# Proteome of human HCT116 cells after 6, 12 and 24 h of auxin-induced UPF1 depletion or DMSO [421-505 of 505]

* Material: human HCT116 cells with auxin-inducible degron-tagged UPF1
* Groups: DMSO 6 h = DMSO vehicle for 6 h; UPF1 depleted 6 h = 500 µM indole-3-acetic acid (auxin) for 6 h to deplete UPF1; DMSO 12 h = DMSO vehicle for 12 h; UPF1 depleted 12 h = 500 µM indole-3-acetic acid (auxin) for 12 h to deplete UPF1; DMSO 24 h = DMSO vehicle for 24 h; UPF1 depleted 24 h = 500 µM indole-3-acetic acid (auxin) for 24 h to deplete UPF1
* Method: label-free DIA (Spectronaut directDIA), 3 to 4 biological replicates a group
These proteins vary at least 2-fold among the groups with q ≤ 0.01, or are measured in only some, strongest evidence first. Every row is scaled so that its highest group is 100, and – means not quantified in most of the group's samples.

{"gene": "C12orf60", "protein name": "Uncharacterized protein C12orf60", "DMSO 6 h": 84, "UPF1 depleted 6 h": 62, "DMSO 12 h": 99, "UPF1 depleted 12 h": 68, "DMSO 24 h": 100, "UPF1 depleted 24 h": 47}
{"gene": "EPDR1", "protein name": "Mammalian ependymin-related protein 1", "DMSO 6 h": 54, "UPF1 depleted 6 h": 65, "DMSO 12 h": 43, "UPF1 depleted 12 h": 53, "DMSO 24 h": 67, "UPF1 depleted 24 h": 100}
{"gene": "PGPEP1", "protein name": "Pyroglutamyl-peptidase 1", "DMSO 6 h": 37, "UPF1 depleted 6 h": 41, "DMSO 12 h": 67, "UPF1 depleted 12 h": 65, "DMSO 24 h": 49, "UPF1 depleted 24 h": 100}
{"gene": "TMEM59", "protein name": "Transmembrane protein 59", "DMSO 6 h": 48, "UPF1 depleted 6 h": 49, "DMSO 12 h": 49, "UPF1 depleted 12 h": 44, "DMSO 24 h": 61, "UPF1 depleted 24 h": 100}
{"gene": "TRDMT1", "protein name": "tRNA (cytosine(38)-C(5))-methyltransferase", "DMSO 6 h": 94, "UPF1 depleted 6 h": 79, "DMSO 12 h": 100, "UPF1 depleted 12 h": 83, "DMSO 24 h": 99, "UPF1 depleted 24 h": 46}
{"gene": "NXPH4", "protein name": "Neurexophilin-4", "DMSO 6 h": 83, "UPF1 depleted 6 h": 60, "DMSO 12 h": 75, "UPF1 depleted 12 h": 47, "DMSO 24 h": 100, "UPF1 depleted 24 h": 45}
{"gene": "KLF10", "protein name": "Krueppel-like factor 10", "DMSO 6 h": 100, "UPF1 depleted 6 h": 96, "DMSO 12 h": 60, "UPF1 depleted 12 h": 42, "DMSO 24 h": 72, "UPF1 depleted 24 h": 39}
{"gene": "CEP290", "protein name": "Centrosomal protein of 290 kDa", "DMSO 6 h": 55, "UPF1 depleted 6 h": 65, "DMSO 12 h": 49, "UPF1 depleted 12 h": 80, "DMSO 24 h": 48, "UPF1 depleted 24 h": 100}
{"gene": "PROSER1", "protein name": "Proline and serine-rich protein 1", "DMSO 6 h": 75, "UPF1 depleted 6 h": 74, "DMSO 12 h": 100, "UPF1 depleted 12 h": 66, "DMSO 24 h": 77, "UPF1 depleted 24 h": 38}
{"gene": "ZNF770", "protein name": "Zinc finger protein 770", "DMSO 6 h": 100, "UPF1 depleted 6 h": 93, "DMSO 12 h": 92, "UPF1 depleted 12 h": 83, "DMSO 24 h": 93, "UPF1 depleted 24 h": 49}
{"gene": "CASP4", "protein name": "Caspase-4", "DMSO 6 h": 55, "UPF1 depleted 6 h": 58, "DMSO 12 h": 72, "UPF1 depleted 12 h": 91, "DMSO 24 h": 50, "UPF1 depleted 24 h": 100}
{"gene": "BBLN", "protein name": "Bublin coiled-coil protein", "DMSO 6 h": 77, "UPF1 depleted 6 h": 73, "DMSO 12 h": 100, "UPF1 depleted 12 h": 67, "DMSO 24 h": 83, "UPF1 depleted 24 h": 43}
{"gene": "SSBP3", "protein name": "Single-stranded DNA-binding protein 3", "DMSO 6 h": 100, "UPF1 depleted 6 h": 88, "DMSO 12 h": 72, "UPF1 depleted 12 h": 58, "DMSO 24 h": 86, "UPF1 depleted 24 h": 33}
{"gene": "KLHL25", "protein name": "Kelch-like protein 25", "DMSO 6 h": 40, "UPF1 depleted 6 h": 60, "DMSO 12 h": 55, "UPF1 depleted 12 h": 83, "DMSO 24 h": 36, "UPF1 depleted 24 h": 100}
{"gene": "FOXO1", "protein name": "Forkhead box protein O1", "DMSO 6 h": 83, "UPF1 depleted 6 h": 74, "DMSO 12 h": 100, "UPF1 depleted 12 h": 74, "DMSO 24 h": 82, "UPF1 depleted 24 h": 40}
{"gene": "TRIM7", "protein name": "E3 ubiquitin-protein ligase TRIM7", "DMSO 6 h": 50, "UPF1 depleted 6 h": 46, "DMSO 12 h": 68, "UPF1 depleted 12 h": 65, "DMSO 24 h": 54, "UPF1 depleted 24 h": 100}
{"gene": "ZNF791", "protein name": "Zinc finger protein 791", "DMSO 6 h": 100, "UPF1 depleted 6 h": 89, "DMSO 12 h": 65, "UPF1 depleted 12 h": 73, "DMSO 24 h": 85, "UPF1 depleted 24 h": 49}
{"gene": "CCNE2", "protein name": "G1/S-specific cyclin-E2", "DMSO 6 h": 88, "UPF1 depleted 6 h": 100, "DMSO 12 h": 91, "UPF1 depleted 12 h": 42, "DMSO 24 h": 70, "UPF1 depleted 24 h": 54}
{"gene": "MPZL2", "protein name": "Myelin protein zero-like protein 2", "DMSO 6 h": 49, "UPF1 depleted 6 h": 45, "DMSO 12 h": 48, "UPF1 depleted 12 h": 52, "DMSO 24 h": 55, "UPF1 depleted 24 h": 100}
{"gene": "GGACT", "protein name": "Gamma-glutamylaminecyclotransferase", "DMSO 6 h": 48, "UPF1 depleted 6 h": 53, "DMSO 12 h": 100, "UPF1 depleted 12 h": 94, "DMSO 24 h": 69, "UPF1 depleted 24 h": 77}
{"gene": "RFX7", "protein name": "DNA-binding protein RFX7", "DMSO 6 h": 100, "UPF1 depleted 6 h": 75, "DMSO 12 h": 78, "UPF1 depleted 12 h": 51, "DMSO 24 h": 93, "UPF1 depleted 24 h": 43}
{"gene": "METTL7A", "protein name": "Putative methyltransferase-like protein 7A", "DMSO 6 h": 100, "UPF1 depleted 6 h": 86, "DMSO 12 h": 72, "UPF1 depleted 12 h": 62, "DMSO 24 h": 91, "UPF1 depleted 24 h": 43}
{"gene": "MYRF", "protein name": "Myelin regulatory factor", "DMSO 6 h": 86, "UPF1 depleted 6 h": 71, "DMSO 12 h": 71, "UPF1 depleted 12 h": 54, "DMSO 24 h": 100, "UPF1 depleted 24 h": 46}
{"gene": "ARG2", "protein name": "Arginase-2, mitochondrial", "DMSO 6 h": 100, "UPF1 depleted 6 h": 80, "DMSO 12 h": 47, "UPF1 depleted 12 h": 60, "DMSO 24 h": 89, "UPF1 depleted 24 h": 94}
{"gene": "PHLDA3", "protein name": "Pleckstrin homology-like domain family A member 3", "DMSO 6 h": 70, "UPF1 depleted 6 h": 68, "DMSO 12 h": 35, "UPF1 depleted 12 h": 100, "DMSO 24 h": 70, "UPF1 depleted 24 h": 84}
{"gene": "AMZ2", "protein name": "Archaemetzincin-2", "DMSO 6 h": 85, "UPF1 depleted 6 h": 67, "DMSO 12 h": 100, "UPF1 depleted 12 h": 72, "DMSO 24 h": 81, "UPF1 depleted 24 h": 47}
{"gene": "GPRC5B", "protein name": "G-protein coupled receptor family C group 5 member B", "DMSO 6 h": 87, "UPF1 depleted 6 h": 100, "DMSO 12 h": 65, "UPF1 depleted 12 h": 54, "DMSO 24 h": 90, "UPF1 depleted 24 h": 41}
{"gene": "UBE3B", "protein name": "Ubiquitin-protein ligase E3B", "DMSO 6 h": 82, "UPF1 depleted 6 h": 85, "DMSO 12 h": 100, "UPF1 depleted 12 h": 85, "DMSO 24 h": 81, "UPF1 depleted 24 h": 50}
{"gene": "CELSR2", "protein name": "Cadherin EGF LAG seven-pass G-type receptor 2", "DMSO 6 h": 82, "UPF1 depleted 6 h": 81, "DMSO 12 h": 92, "UPF1 depleted 12 h": 65, "DMSO 24 h": 100, "UPF1 depleted 24 h": 48}
{"gene": "RASSF8", "protein name": "Ras association domain-containing protein 8", "DMSO 6 h": 87, "UPF1 depleted 6 h": 82, "DMSO 12 h": 100, "UPF1 depleted 12 h": 77, "DMSO 24 h": 89, "UPF1 depleted 24 h": 40}
{"gene": "TRERF1", "protein name": "Transcriptional-regulating factor 1", "DMSO 6 h": 93, "UPF1 depleted 6 h": 89, "DMSO 12 h": 66, "UPF1 depleted 12 h": 60, "DMSO 24 h": 100, "UPF1 depleted 24 h": 45}
{"gene": "BMPR1A", "protein name": "Bone morphogenetic protein receptor type-1A", "DMSO 6 h": 94, "UPF1 depleted 6 h": 77, "DMSO 12 h": 87, "UPF1 depleted 12 h": 41, "DMSO 24 h": 100, "UPF1 depleted 24 h": 55}
{"gene": "RFLNB", "protein name": "Refilin-B", "DMSO 6 h": 76, "UPF1 depleted 6 h": 70, "DMSO 12 h": 86, "UPF1 depleted 12 h": 58, "DMSO 24 h": 100, "UPF1 depleted 24 h": 48}
{"gene": "HLA-F", "protein name": "HLA class I histocompatibility antigen, alpha chain F", "DMSO 6 h": 100, "UPF1 depleted 6 h": 75, "DMSO 12 h": 65, "UPF1 depleted 12 h": 46, "DMSO 24 h": 82, "UPF1 depleted 24 h": 49}
{"gene": "YPEL5", "protein name": "Protein yippee-like 5", "DMSO 6 h": 61, "UPF1 depleted 6 h": 81, "DMSO 12 h": 49, "UPF1 depleted 12 h": 82, "DMSO 24 h": 56, "UPF1 depleted 24 h": 100}
{"gene": "ZNF839", "protein name": "Zinc finger protein 839", "DMSO 6 h": 81, "UPF1 depleted 6 h": 91, "DMSO 12 h": 74, "UPF1 depleted 12 h": 45, "DMSO 24 h": 100, "UPF1 depleted 24 h": 43}
{"gene": "ZNF708", "protein name": "Zinc finger protein 708", "DMSO 6 h": 46, "UPF1 depleted 6 h": 91, "DMSO 12 h": 67, "UPF1 depleted 12 h": 56, "DMSO 24 h": 100, "UPF1 depleted 24 h": 54}
{"gene": "ZDHHC7", "protein name": "Palmitoyltransferase ZDHHC7", "DMSO 6 h": 72, "UPF1 depleted 6 h": 77, "DMSO 12 h": 67, "UPF1 depleted 12 h": 43, "DMSO 24 h": 100, "UPF1 depleted 24 h": 48}
{"gene": "RNF115", "protein name": "E3 ubiquitin-protein ligase RNF115", "DMSO 6 h": 85, "UPF1 depleted 6 h": 90, "DMSO 12 h": 100, "UPF1 depleted 12 h": 64, "DMSO 24 h": 78, "UPF1 depleted 24 h": 49}
{"gene": "CYB5D2", "protein name": "Neuferricin", "DMSO 6 h": 81, "UPF1 depleted 6 h": 70, "DMSO 12 h": 49, "UPF1 depleted 12 h": 82, "DMSO 24 h": 71, "UPF1 depleted 24 h": 100}
{"gene": "KLHL22", "protein name": "Kelch-like protein 22", "DMSO 6 h": 99, "UPF1 depleted 6 h": 100, "DMSO 12 h": 99, "UPF1 depleted 12 h": 74, "DMSO 24 h": 82, "UPF1 depleted 24 h": 50}
{"gene": "HSF2", "protein name": "Heat shock factor protein 2", "DMSO 6 h": 90, "UPF1 depleted 6 h": 100, "DMSO 12 h": 95, "UPF1 depleted 12 h": 76, "DMSO 24 h": 84, "UPF1 depleted 24 h": 34}
{"gene": "ENPP5", "protein name": "Ectonucleotide pyrophosphatase/phosphodiesterase family member 5", "DMSO 6 h": 57, "UPF1 depleted 6 h": 49, "DMSO 12 h": 62, "UPF1 depleted 12 h": 56, "DMSO 24 h": 100, "UPF1 depleted 24 h": 93}
{"gene": "ROBO3", "protein name": "Roundabout homolog 3", "DMSO 6 h": 55, "UPF1 depleted 6 h": 48, "DMSO 12 h": 61, "UPF1 depleted 12 h": 70, "DMSO 24 h": 42, "UPF1 depleted 24 h": 100}
{"gene": "LRRC58", "protein name": "Leucine-rich repeat-containing protein 58", "DMSO 6 h": 100, "UPF1 depleted 6 h": 95, "DMSO 12 h": 81, "UPF1 depleted 12 h": 49, "DMSO 24 h": 48, "UPF1 depleted 24 h": 47}
{"gene": "CENPL", "protein name": "Centromere protein L", "DMSO 6 h": 88, "UPF1 depleted 6 h": 85, "DMSO 12 h": 49, "UPF1 depleted 12 h": 77, "DMSO 24 h": 100, "UPF1 depleted 24 h": 67}
{"gene": "IER2", "protein name": "Immediate early response gene 2 protein", "DMSO 6 h": 51, "UPF1 depleted 6 h": 53, "DMSO 12 h": 36, "UPF1 depleted 12 h": 68, "DMSO 24 h": 39, "UPF1 depleted 24 h": 100}
{"gene": "SEMA3C", "protein name": "Semaphorin-3C", "DMSO 6 h": 93, "UPF1 depleted 6 h": 100, "DMSO 12 h": 57, "UPF1 depleted 12 h": 81, "DMSO 24 h": 50, "UPF1 depleted 24 h": 77}
{"gene": "TSTD2", "protein name": "Thiosulfate sulfurtransferase/rhodanese-like domain-containing protein 2", "DMSO 6 h": 53, "UPF1 depleted 6 h": 50, "DMSO 12 h": 59, "UPF1 depleted 12 h": 100, "DMSO 24 h": 40, "UPF1 depleted 24 h": 83}
{"gene": "NARF", "protein name": "Nuclear prelamin A recognition factor", "DMSO 6 h": 67, "UPF1 depleted 6 h": 59, "DMSO 12 h": 100, "UPF1 depleted 12 h": 65, "DMSO 24 h": 78, "UPF1 depleted 24 h": 48}
{"gene": "ZBTB17", "protein name": "Zinc finger and BTB domain-containing protein 17", "DMSO 6 h": 60, "UPF1 depleted 6 h": 76, "DMSO 12 h": 46, "UPF1 depleted 12 h": 100, "DMSO 24 h": 65, "UPF1 depleted 24 h": 81}
{"gene": "RASSF3", "protein name": "Ras association domain-containing protein 3", "DMSO 6 h": 98, "UPF1 depleted 6 h": 77, "DMSO 12 h": 100, "UPF1 depleted 12 h": 76, "DMSO 24 h": 100, "UPF1 depleted 24 h": 45}
{"gene": "NKIRAS2", "protein name": "NF-kappa-B inhibitor-interacting Ras-like protein 2", "DMSO 6 h": 48, "UPF1 depleted 6 h": 54, "DMSO 12 h": 56, "UPF1 depleted 12 h": 64, "DMSO 24 h": 52, "UPF1 depleted 24 h": 100}
{"gene": "RAPGEF5", "protein name": "Rap guanine nucleotide exchange factor 5", "DMSO 6 h": 74, "UPF1 depleted 6 h": 100, "DMSO 12 h": 90, "UPF1 depleted 12 h": 73, "DMSO 24 h": 83, "UPF1 depleted 24 h": 40}
{"gene": "LRRC42", "protein name": "Leucine-rich repeat-containing protein 42", "DMSO 6 h": 100, "UPF1 depleted 6 h": 70, "DMSO 12 h": 89, "UPF1 depleted 12 h": 81, "DMSO 24 h": 77, "UPF1 depleted 24 h": 39}
{"gene": "MT1E", "protein name": "Metallothionein-1E", "DMSO 6 h": 42, "UPF1 depleted 6 h": 52, "DMSO 12 h": 91, "UPF1 depleted 12 h": 66, "DMSO 24 h": 84, "UPF1 depleted 24 h": 100}
{"gene": "ZNF417", "protein name": "Zinc finger protein 417", "DMSO 6 h": 100, "UPF1 depleted 6 h": 90, "DMSO 12 h": 80, "UPF1 depleted 12 h": 65, "DMSO 24 h": 91, "UPF1 depleted 24 h": 50}
{"gene": "RAPGEF2", "protein name": "Rap guanine nucleotide exchange factor 2", "DMSO 6 h": 49, "UPF1 depleted 6 h": 53, "DMSO 12 h": 63, "UPF1 depleted 12 h": 85, "DMSO 24 h": 69, "UPF1 depleted 24 h": 100}
{"gene": "NBDY", "protein name": "Negative regulator of P-body association", "DMSO 6 h": 54, "UPF1 depleted 6 h": 45, "DMSO 12 h": 63, "UPF1 depleted 12 h": 70, "DMSO 24 h": 56, "UPF1 depleted 24 h": 100}
{"gene": "MLLT6", "protein name": "Protein AF-17", "DMSO 6 h": 55, "UPF1 depleted 6 h": 62, "DMSO 12 h": 39, "UPF1 depleted 12 h": 60, "DMSO 24 h": 49, "UPF1 depleted 24 h": 100}
{"gene": "ZBTB8A", "protein name": "Zinc finger and BTB domain-containing protein 8A", "DMSO 6 h": 88, "UPF1 depleted 6 h": 100, "DMSO 12 h": 63, "UPF1 depleted 12 h": 73, "DMSO 24 h": 53, "UPF1 depleted 24 h": 47}
{"gene": "TSPAN31", "protein name": "Tetraspanin-31", "DMSO 6 h": 46, "UPF1 depleted 6 h": 37, "DMSO 12 h": 69, "UPF1 depleted 12 h": 48, "DMSO 24 h": 45, "UPF1 depleted 24 h": 100}
{"gene": "CAMKK1", "protein name": "Calcium/calmodulin-dependent protein kinase kinase 1", "DMSO 6 h": 52, "UPF1 depleted 6 h": 78, "DMSO 12 h": 65, "UPF1 depleted 12 h": 100, "DMSO 24 h": 46, "UPF1 depleted 24 h": 92}
{"gene": "MAP2K5", "protein name": "Dual specificity mitogen-activated protein kinase kinase 5", "DMSO 6 h": 52, "UPF1 depleted 6 h": 53, "DMSO 12 h": 100, "UPF1 depleted 12 h": 74, "DMSO 24 h": 50, "UPF1 depleted 24 h": 60}
{"gene": "CRYBG2", "protein name": "Beta/gamma crystallin domain-containing protein 2", "DMSO 6 h": 54, "UPF1 depleted 6 h": 57, "DMSO 12 h": 50, "UPF1 depleted 12 h": 59, "DMSO 24 h": 50, "UPF1 depleted 24 h": 100}
{"gene": "CYP24A1", "protein name": "1,25-dihydroxyvitamin D(3) 24-hydroxylase, mitochondrial", "DMSO 6 h": 73, "UPF1 depleted 6 h": 100, "DMSO 12 h": 45, "UPF1 depleted 12 h": 55, "DMSO 24 h": 71, "UPF1 depleted 24 h": 53}
{"gene": "TNFRSF21", "protein name": "Tumor necrosis factor receptor superfamily member 21", "DMSO 6 h": 100, "UPF1 depleted 6 h": 78, "DMSO 12 h": 93, "UPF1 depleted 12 h": 42, "DMSO 24 h": 54, "UPF1 depleted 24 h": 49}
{"gene": "ZNF274", "protein name": "Neurotrophin receptor-interacting factor homolog", "DMSO 6 h": 100, "UPF1 depleted 6 h": 84, "DMSO 12 h": 77, "UPF1 depleted 12 h": 59, "DMSO 24 h": 89, "UPF1 depleted 24 h": 45}
{"gene": "ARHGEF39", "protein name": "Rho guanine nucleotide exchange factor 39", "DMSO 6 h": 57, "UPF1 depleted 6 h": 92, "DMSO 12 h": 91, "UPF1 depleted 12 h": 74, "DMSO 24 h": 100, "UPF1 depleted 24 h": 44}
{"gene": "CYP51A1", "protein name": "Lanosterol 14-alpha demethylase", "DMSO 6 h": 63, "UPF1 depleted 6 h": 57, "DMSO 12 h": 57, "UPF1 depleted 12 h": 66, "DMSO 24 h": 50, "UPF1 depleted 24 h": 100}
{"gene": "PLEKHN1", "protein name": "Pleckstrin homology domain-containing family N member 1", "DMSO 6 h": 57, "UPF1 depleted 6 h": 57, "DMSO 12 h": 54, "UPF1 depleted 12 h": 57, "DMSO 24 h": 42, "UPF1 depleted 24 h": 100}
{"gene": "HGFAC", "protein name": "Hepatocyte growth factor activator serine protease", "DMSO 6 h": 100, "UPF1 depleted 6 h": 80, "DMSO 12 h": 41, "UPF1 depleted 12 h": 49, "DMSO 24 h": 46, "UPF1 depleted 24 h": 46}
{"gene": "DCUN1D4", "protein name": "DCN1-like protein 4", "DMSO 6 h": 82, "UPF1 depleted 6 h": 81, "DMSO 12 h": 100, "UPF1 depleted 12 h": 79, "DMSO 24 h": 93, "UPF1 depleted 24 h": 48}
{"gene": "ABRAXAS1", "protein name": "BRCA1-A complex subunit Abraxas 1", "DMSO 6 h": 100, "UPF1 depleted 6 h": 94, "DMSO 12 h": 83, "UPF1 depleted 12 h": 78, "DMSO 24 h": 92, "UPF1 depleted 24 h": 50}
{"gene": "ZNF445", "protein name": "Zinc finger protein 445", "DMSO 6 h": 78, "UPF1 depleted 6 h": 74, "DMSO 12 h": 78, "UPF1 depleted 12 h": 63, "DMSO 24 h": 100, "UPF1 depleted 24 h": 47}
{"gene": "ARMC7", "protein name": "Armadillo repeat-containing protein 7", "DMSO 6 h": 63, "UPF1 depleted 6 h": 100, "DMSO 12 h": 92, "UPF1 depleted 12 h": 94, "DMSO 24 h": 54, "UPF1 depleted 24 h": 45}
{"gene": "CARD10", "protein name": "Caspase recruitment domain-containing protein 10", "DMSO 6 h": 82, "UPF1 depleted 6 h": 100, "DMSO 12 h": 80, "UPF1 depleted 12 h": 60, "DMSO 24 h": 65, "UPF1 depleted 24 h": 47}
{"gene": "SNAPC5", "protein name": "snRNA-activating protein complex subunit 5", "DMSO 6 h": 49, "UPF1 depleted 6 h": 66, "DMSO 12 h": 56, "UPF1 depleted 12 h": 75, "DMSO 24 h": 49, "UPF1 depleted 24 h": 100}
{"gene": "MTRFR", "protein name": "Mitochondrial translation release factor in rescue", "DMSO 6 h": 66, "UPF1 depleted 6 h": 70, "DMSO 12 h": 48, "UPF1 depleted 12 h": 100, "DMSO 24 h": 66, "UPF1 depleted 24 h": 99}
{"gene": "TUBA3E", "protein name": "Tubulin alpha-3E chain", "DMSO 6 h": 45, "UPF1 depleted 6 h": 55, "DMSO 12 h": 72, "UPF1 depleted 12 h": 92, "DMSO 24 h": 52, "UPF1 depleted 24 h": 100}
{"gene": "MR1", "protein name": "Major histocompatibility complex class I-related protein 1", "DMSO 6 h": 59, "UPF1 depleted 6 h": 100, "DMSO 12 h": 44, "UPF1 depleted 12 h": 53, "DMSO 24 h": 49, "UPF1 depleted 24 h": 97}
{"gene": "VCPKMT", "protein name": "Protein N-lysine methyltransferase METTL21D", "DMSO 6 h": 52, "UPF1 depleted 6 h": 50, "DMSO 12 h": 60, "UPF1 depleted 12 h": 100, "DMSO 24 h": 52, "UPF1 depleted 24 h": 64}
{"gene": "GPATCH3", "protein name": "G patch domain-containing protein 3", "DMSO 6 h": 49, "UPF1 depleted 6 h": 77, "DMSO 12 h": 49, "UPF1 depleted 12 h": 73, "DMSO 24 h": 52, "UPF1 depleted 24 h": 100}
{"gene": "ARHGEF26", "protein name": "Rho guanine nucleotide exchange factor 26", "DMSO 6 h": 100, "UPF1 depleted 6 h": 97, "DMSO 12 h": 88, "UPF1 depleted 12 h": 48, "DMSO 24 h": 91, "UPF1 depleted 24 h": 50}
{"gene": "WDR24", "protein name": "GATOR2 complex protein WDR24", "DMSO 6 h": 60, "UPF1 depleted 6 h": 85, "DMSO 12 h": 75, "UPF1 depleted 12 h": 81, "DMSO 24 h": 49, "UPF1 depleted 24 h": 100}